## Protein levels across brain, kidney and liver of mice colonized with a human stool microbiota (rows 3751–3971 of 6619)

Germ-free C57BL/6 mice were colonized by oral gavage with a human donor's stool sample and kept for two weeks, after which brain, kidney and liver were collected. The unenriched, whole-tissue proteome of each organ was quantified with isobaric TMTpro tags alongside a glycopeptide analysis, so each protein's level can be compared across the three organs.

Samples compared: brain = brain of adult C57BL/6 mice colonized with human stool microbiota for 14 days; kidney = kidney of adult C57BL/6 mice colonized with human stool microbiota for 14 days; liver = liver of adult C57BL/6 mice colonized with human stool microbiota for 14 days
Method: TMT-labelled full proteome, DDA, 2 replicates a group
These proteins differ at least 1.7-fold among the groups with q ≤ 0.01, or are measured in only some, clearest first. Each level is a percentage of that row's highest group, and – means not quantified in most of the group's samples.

Rabep1 [O35551]  brain = 100, kidney = 39, liver = 48
Gmfb [Q9CQI3]  brain = 100, kidney = 57, liver = 39
Rnf181 [Q9CY62]  brain = 39, kidney = 100, liver = 62
Wnt5a [P22725]  brain = 77, kidney = 100, liver = 35
Kcp [Q3U492]  brain = 37, kidney = 100, liver = 52
Eif2s3y [Q9Z0N2]  brain = 35, kidney = 51, liver = 100
Grtp1 [Q9D3N8]  brain = 39, kidney = 100, liver = 54
Limch1 [Q3UH68]  brain = 100, kidney = 65, liver = 37
Asap2 [Q7SIG6]  brain = 100, kidney = 39, liver = 46
Stk39 [Q9Z1W9]  brain = 100, kidney = 42, liver = 39
Myom2 [Q14BI5]  brain = 39, kidney = 44, liver = 100
Hmgn5 [Q9JL35]  brain = 39, kidney = 88, liver = 100
Ap3d1 [O54774]  brain = 100, kidney = 45, liver = 39
Tpd52 [Q62393]  brain = 64, kidney = 100, liver = 38
Arl15 [Q8BGR6]  brain = 100, kidney = 53, liver = 38
Bckdk [O55028]  brain = 41, kidney = 100, liver = 40
Sec23a [Q01405]  brain = 40, kidney = 40, liver = 100
Cep89 [Q9CZX2]  brain = 38, kidney = 52, liver = 100
Sdhaf1 [Q3U276]  brain = 39, kidney = 100, liver = 62
Dab2ip [Q3UHC7]  brain = 100, kidney = 43, liver = 40
Igkv9-124 [A0A075B5K2]  brain = 29, kidney = 100, liver = 96
Rnpepl1 [G5E872]  brain = 39, kidney = 100, liver = 94
Btd [Q8CIF4]  brain = 36, kidney = 92, liver = 100
Mafk [Q61827]  brain = 39, kidney = 100, liver = 66
Scnn1g [Q9WU39]  brain = 39, kidney = 100, liver = 90
Tmem102 [Q3UPR7]  brain = 39, kidney = 100, liver = 79
Snx29 [Q9D3S3]  brain = 39, kidney = 100, liver = 48
Micu2 [Q8CD10]  brain = 40, kidney = 100, liver = 100
Zbtb18 [Q9WUK6]  brain = 76, kidney = 100, liver = 39
Hrh1 [P70174]  brain = 100, kidney = 46, liver = 37
Fzd3 [Q61086]  brain = 100, kidney = 46, liver = 38
Hspa9 [P38647]  brain = 39, kidney = 100, liver = 84
Usp46 [P62069]  brain = 100, kidney = 45, liver = 40
Ighv6-3 [A0A075B5T2]  brain = 38, kidney = 96, liver = 100
Sumf1 [Q8R0F3]  brain = 38, kidney = 91, liver = 100
Arnt2 [Q61324]  brain = 100, kidney = 47, liver = 38
Acbd7 [Q9D258]  brain = 100, kidney = 36, liver = 39
Ctdspl [P58465]  brain = 61, kidney = 100, liver = 39
Ift81 [O35594]  brain = 100, kidney = 64, liver = 39
Afap1 [Q80YS6]  brain = 58, kidney = 100, liver = 39
Cd9 [P40240]  brain = 100, kidney = 66, liver = 33
Tbc1d10b [Q8BHL3]  brain = 100, kidney = 37, liver = 43
Fat2 [Q5F226]  brain = 100, kidney = 39, liver = 41
Ogfod1 [Q3U0K8]  brain = 100, kidney = 39, liver = 50
Snx19 [Q6P4T1]  brain = 100, kidney = 40, liver = 41
Sytl2 [Q99N50]  brain = 100, kidney = 47, liver = 38
Pex26 [Q8BGI5]  brain = 40, kidney = 91, liver = 100
Lrrk2 [Q5S006]  brain = 40, kidney = 100, liver = 40
Nudt10 [P0C027]  brain = 100, kidney = 51, liver = 39
Ca1 [P13634]  brain = 31, kidney = 100, liver = 77
Fbxo27 [Q6DIA9]  brain = 100, kidney = 63, liver = 39
Fmnl2 [A2APV2]  brain = 100, kidney = 48, liver = 40
Slc25a23 [Q6GQS1]  brain = 100, kidney = 39, liver = 53
Rab6a [P35279]  brain = 100, kidney = 43, liver = 40
Cyp2c66 [Q5GLZ0]  brain = 40, kidney = 39, liver = 100
Sdk2 [Q6V4S5]  brain = 100, kidney = 40, liver = 40
Ubl5 [Q9EPV8]  brain = 39, kidney = 51, liver = 100
Bbs5 [Q9CZQ9]  brain = 100, kidney = 69, liver = 34
Cltb [Q6IRU5]  brain = 100, kidney = 48, liver = 40
Kbtbd3 [Q8BHI4]  brain = 100, kidney = 38, liver = 39
Prph [P15331]  brain = 100, kidney = 37, liver = 41
Eef1d [P57776]  brain = 39, kidney = 61, liver = 100
Hddc3 [Q9D114]  brain = 100, kidney = 57, liver = 39
Icam2 [P35330]  brain = 37, kidney = 100, liver = 50
Asah2 [Q9JHE3]  brain = 39, kidney = 100, liver = 49
Nostrin [Q6WKZ7]  brain = 37, kidney = 41, liver = 100
Sema4d [O09126]  brain = 91, kidney = 100, liver = 40
Pex3 [Q9QXY9]  brain = 39, kidney = 72, liver = 100
Frem2 [Q6NVD0]  brain = 40, kidney = 100, liver = 51
Phka2 [Q8BWJ3]  brain = 39, kidney = 40, liver = 100
Pptc7 [Q6NVE9]  brain = 100, kidney = 69, liver = 39
Snta1 [Q61234]  brain = 100, kidney = 56, liver = 39
Smox [Q99K82]  brain = 100, kidney = 35, liver = 44
Selenom [Q8VHC3]  brain = 100, kidney = 49, liver = 35
Lmf1 [Q3U3R4]  brain = 39, kidney = 43, liver = 100
Serpina6 [Q06770]  brain = 34, kidney = 100, liver = 86
Tap2 [P36371]  brain = 37, kidney = 54, liver = 100
Sac3d1 [A6H687]  brain = 100, kidney = 40, liver = 45
Dmbt1 [Q60997]  brain = 100, kidney = 25, liver = 49
Slc35b3 [Q922Q5]  brain = 40, kidney = 100, liver = 74
Rab34 [Q64008]  brain = 51, kidney = 100, liver = 40
Cyp2c55 [Q9D816]  brain = 43, kidney = 38, liver = 100
Pkp4 [Q68FH0]  brain = 100, kidney = 72, liver = 39
Sox10 [Q04888]  brain = 100, kidney = 36, liver = 53
Snx6 [Q6P8X1]  brain = 50, kidney = 100, liver = 40
Kiaa1671 [Q8BRV5]  brain = 100, kidney = 40, liver = 70
2410002F23Rik [Q3TE80]  brain = 100, kidney = 43, liver = 40
Pkd2 [O35245]  brain = 40, kidney = 100, liver = 40
Cdcp1 [Q5U462]  brain = 39, kidney = 100, liver = 60
Myl6b [Q8CI43]  brain = 100, kidney = 71, liver = 40
Paqr8 [Q80ZE5]  brain = 100, kidney = 39, liver = 55
Pi4k2b [Q8CBQ5]  brain = 40, kidney = 64, liver = 100
Arl6ip5 [Q8R5J9]  brain = 100, kidney = 40, liver = 41
Snx8 [Q8CFD4]  brain = 40, kidney = 100, liver = 44
Dusp19 [Q8K4T5]  brain = 100, kidney = 34, liver = 32
Abraxas1 [Q8BPZ8]  brain = 36, kidney = 54, liver = 100
Tmem9 [Q9CR23]  brain = 61, kidney = 100, liver = 40
Etv6 [P97360]  brain = 40, kidney = 100, liver = 62
Tmod1 [P49813]  brain = 100, kidney = 38, liver = 37
Mix23 [Q8R3Q6]  brain = 40, kidney = 77, liver = 100
Mecp2 [Q9Z2D6]  brain = 100, kidney = 58, liver = 39
Synm [Q70IV5]  brain = 100, kidney = 44, liver = 40
Acot6 [Q32Q92]  brain = 42, kidney = 100, liver = 40
Ddx21 [Q9JIK5]  brain = 40, kidney = 83, liver = 100
Wwtr1 [Q9EPK5]  brain = 40, kidney = 100, liver = 100
Sik3 [Q6P4S6]  brain = 100, kidney = 40, liver = 44
Cyb5b [Q9CQX2]  brain = 40, kidney = 87, liver = 100
Tmem208 [Q9CR96]  brain = 40, kidney = 67, liver = 100
Nme2 [Q01768]  brain = 40, kidney = 100, liver = 81
Crh [Q8CIT0]  brain = 100, kidney = 40, liver = 68
Traf4 [Q61382]  brain = 30, kidney = 100, liver = 41
Chmp5 [Q9D7S9]  brain = 100, kidney = 57, liver = 40
Syt3 [O35681]  brain = 100, kidney = 40, liver = 72
Txnip [Q8BG60]  brain = 34, kidney = 100, liver = 62
Sdha [Q8K2B3]  brain = 39, kidney = 100, liver = 65
Hmgb2 [P30681]  brain = 40, kidney = 100, liver = 47
Col2a1 [P28481]  brain = 29, kidney = 100, liver = 42
Bcl2l2 [P70345]  brain = 100, kidney = 68, liver = 40
Ghdc [Q99J23]  brain = 40, kidney = 100, liver = 64
Limd2 [Q8BGB5]  brain = 100, kidney = 37, liver = 37
Cdk5rap1 [Q8BTW8]  brain = 40, kidney = 100, liver = 54
Unc93b1 [Q8VCW4]  brain = 39, kidney = 68, liver = 100
Camsap2 [Q8C1B1]  brain = 100, kidney = 40, liver = 45
Palld [Q9ET54]  brain = 40, kidney = 86, liver = 100
Mettl22 [Q8R1C6]  brain = 100, kidney = 45, liver = 40
Scarf2 [P59222]  brain = 40, kidney = 100, liver = 63
Zfp36l1 [P23950]  brain = 40, kidney = 66, liver = 100
Rtn4rl1 [Q8K0S5]  brain = 100, kidney = 40, liver = 72
Ighv4-1 [A0A075B5R5]  brain = 35, kidney = 100, liver = 85
Paqr4 [Q9JJE4]  brain = 100, kidney = 40, liver = 34
Rhbdf2 [Q80WQ6]  brain = 40, kidney = 100, liver = 78
Ifi207 [E9Q3L4]  brain = 40, kidney = 73, liver = 100
Ppp2r2a [Q6P1F6]  brain = 100, kidney = 46, liver = 40
Slc22a23 [Q3UHH2]  brain = 100, kidney = 36, liver = 64
Slc26a6 [Q8CIW6]  brain = 54, kidney = 100, liver = 40
Wbp2 [P97765]  brain = 100, kidney = 45, liver = 40
Ngp [O08692]  brain = 34, kidney = 59, liver = 100
Fam83h [Q148V8]  brain = 40, kidney = 73, liver = 100
Hbq1b [Q3U0A6]  brain = 33, kidney = 100, liver = 81
Dbnl [Q62418]  brain = 100, kidney = 50, liver = 40
Nmt2 [O70311]  brain = 100, kidney = 40, liver = 49
Xkr6 [E9Q6C8]  brain = 100, kidney = 44, liver = 40
Tpp1 [O89023]  brain = 40, kidney = 91, liver = 100
Rnaset2a [C0HKG5]  brain = 38, kidney = 100, liver = 85
Unc5a [Q8K1S4]  brain = 100, kidney = 35, liver = 41
Lims1 [Q99JW4]  brain = 40, kidney = 100, liver = 49
Apc [Q61315]  brain = 100, kidney = 40, liver = 44
Ccdc47 [Q9D024]  brain = 40, kidney = 71, liver = 100
Tmem143 [Q8VD26]  brain = 59, kidney = 100, liver = 40
Otud7a [Q8R554]  brain = 100, kidney = 41, liver = 42
Dscaml1 [Q4VA61]  brain = 89, kidney = 38, liver = 100
Col3a1 [P08121]  brain = 34, kidney = 100, liver = 60
Csnk2a2 [O54833]  brain = 100, kidney = 42, liver = 41
Adcy6 [Q01341]  brain = 77, kidney = 100, liver = 39
Atp8b1 [Q148W0]  brain = 40, kidney = 56, liver = 100
Hdac10 [Q6P3E7]  brain = 40, kidney = 77, liver = 100
Zfp36l2 [P23949]  brain = 40, kidney = 100, liver = 84
Mapk14 [P47811]  brain = 40, kidney = 100, liver = 90
Plcd1 [Q8R3B1]  brain = 100, kidney = 64, liver = 40
Cldn8 [Q9Z260]  brain = 39, kidney = 100, liver = 64
Pcdha12 [Q91Y18]  brain = 100, kidney = 33, liver = 57
Hagh [Q99KB8]  brain = 40, kidney = 74, liver = 100
Mcf2l [Q64096]  brain = 100, kidney = 62, liver = 38
Ormdl3 [Q9CPZ6]  brain = 41, kidney = 44, liver = 100
Inpp5e [Q9JII1]  brain = 100, kidney = 51, liver = 40
Dhrsx [Q8VBZ0]  brain = 40, kidney = 90, liver = 100
Ap2a2 [P17427]  brain = 100, kidney = 41, liver = 42
Tmem254 [P0DN89]  brain = 34, kidney = 55, liver = 100
Plin5 [Q8BVZ1]  brain = 41, kidney = 41, liver = 100
Coq9 [Q8K1Z0]  brain = 40, kidney = 100, liver = 75
Cnpy2 [Q9QXT0]  brain = 40, kidney = 65, liver = 100
Eef2 [P58252]  brain = 40, kidney = 64, liver = 100
Gfm2 [Q8R2Q4]  brain = 40, kidney = 100, liver = 84
S100a4 [P07091]  brain = 40, kidney = 100, liver = 47
Ryr3 [A2AGL3]  brain = 100, kidney = 40, liver = 48
Uaca [Q8CGB3]  brain = 40, kidney = 100, liver = 47
Chchd7 [Q8K2Q5]  brain = 47, kidney = 100, liver = 39
Rexo1 [Q7TT28]  brain = 40, kidney = 47, liver = 100
Lrrc8a [Q80WG5]  brain = 100, kidney = 71, liver = 40
Flad1 [Q8R123]  brain = 40, kidney = 79, liver = 100
Abhd11 [Q8K4F5]  brain = 40, kidney = 100, liver = 82
Camk1 [Q91YS8]  brain = 100, kidney = 47, liver = 38
Elmod1 [Q3V1U8]  brain = 100, kidney = 40, liver = 56
Pdlim7 [Q3TJD7]  brain = 43, kidney = 100, liver = 41
Relch [Q148V7]  brain = 100, kidney = 46, liver = 41
Ctsf [Q9R013]  brain = 41, kidney = 45, liver = 100
Tns2 [Q8CGB6]  brain = 40, kidney = 100, liver = 63
Tns1 [E9Q0S6]  brain = 48, kidney = 100, liver = 40
Ccdc74a [E9Q9U8]  brain = 100, kidney = 40, liver = 63
Mapkapk2 [P49138]  brain = 41, kidney = 100, liver = 90
Copg1 [Q9QZE5]  brain = 40, kidney = 77, liver = 100
Tstd2 [Q3U269]  brain = 41, kidney = 85, liver = 100
Oas1a [P11928]  brain = 100, kidney = 40, liver = 50
Vps33b [P59016]  brain = 100, kidney = 65, liver = 40
Ift22 [Q9DAI2]  brain = 100, kidney = 50, liver = 39
Mtmr9 [Q9Z2D0]  brain = 100, kidney = 46, liver = 41
Ccdc92b [Q5SUE3]  brain = 100, kidney = 41, liver = 41
Rassf8 [Q8CJ96]  brain = 40, kidney = 100, liver = 97
Rai14 [Q9EP71]  brain = 41, kidney = 100, liver = 100
Gyg1 [Q9R062]  brain = 100, kidney = 89, liver = 40
Avl9 [Q80U56]  brain = 100, kidney = 48, liver = 41
Sema6d [Q76KF0]  brain = 100, kidney = 41, liver = 48
Lysmd3 [Q99LE3]  brain = 40, kidney = 62, liver = 100
Mndal [D0QMC3]  brain = 40, kidney = 100, liver = 82
Kcnc4 [Q8R1C0]  brain = 100, kidney = 31, liver = 32
Acadsb [Q9DBL1]  brain = 41, kidney = 100, liver = 96
Ldb3 [Q9JKS4]  brain = 71, kidney = 100, liver = 37
Arap2 [Q8BZ05]  brain = 100, kidney = 45, liver = 41
Abca5 [Q8K448]  brain = 100, kidney = 39, liver = 36
Kif3c [O35066]  brain = 100, kidney = 40, liver = 32
Ppp1r14c [Q8R4S0]  brain = 100, kidney = 38, liver = 50
Cnst [Q8CBC4]  brain = 100, kidney = 46, liver = 40
Rnf149 [Q3U2C5]  brain = 40, kidney = 68, liver = 100
Paxx [Q8K0Y7]  brain = 43, kidney = 41, liver = 100
AW551984 [Q8BGF0]  brain = 100, kidney = 40, liver = 53
Afg1l [Q3V384]  brain = 41, kidney = 100, liver = 49
Irgq [Q8VIM9]  brain = 100, kidney = 41, liver = 48
Ampd2 [Q9DBT5]  brain = 100, kidney = 40, liver = 55
Rpp25 [Q91WE3]  brain = 100, kidney = 36, liver = 63
Mtmr2 [Q9Z2D1]  brain = 100, kidney = 67, liver = 40
Dnajc13 [D4AFX7]  brain = 41, kidney = 100, liver = 47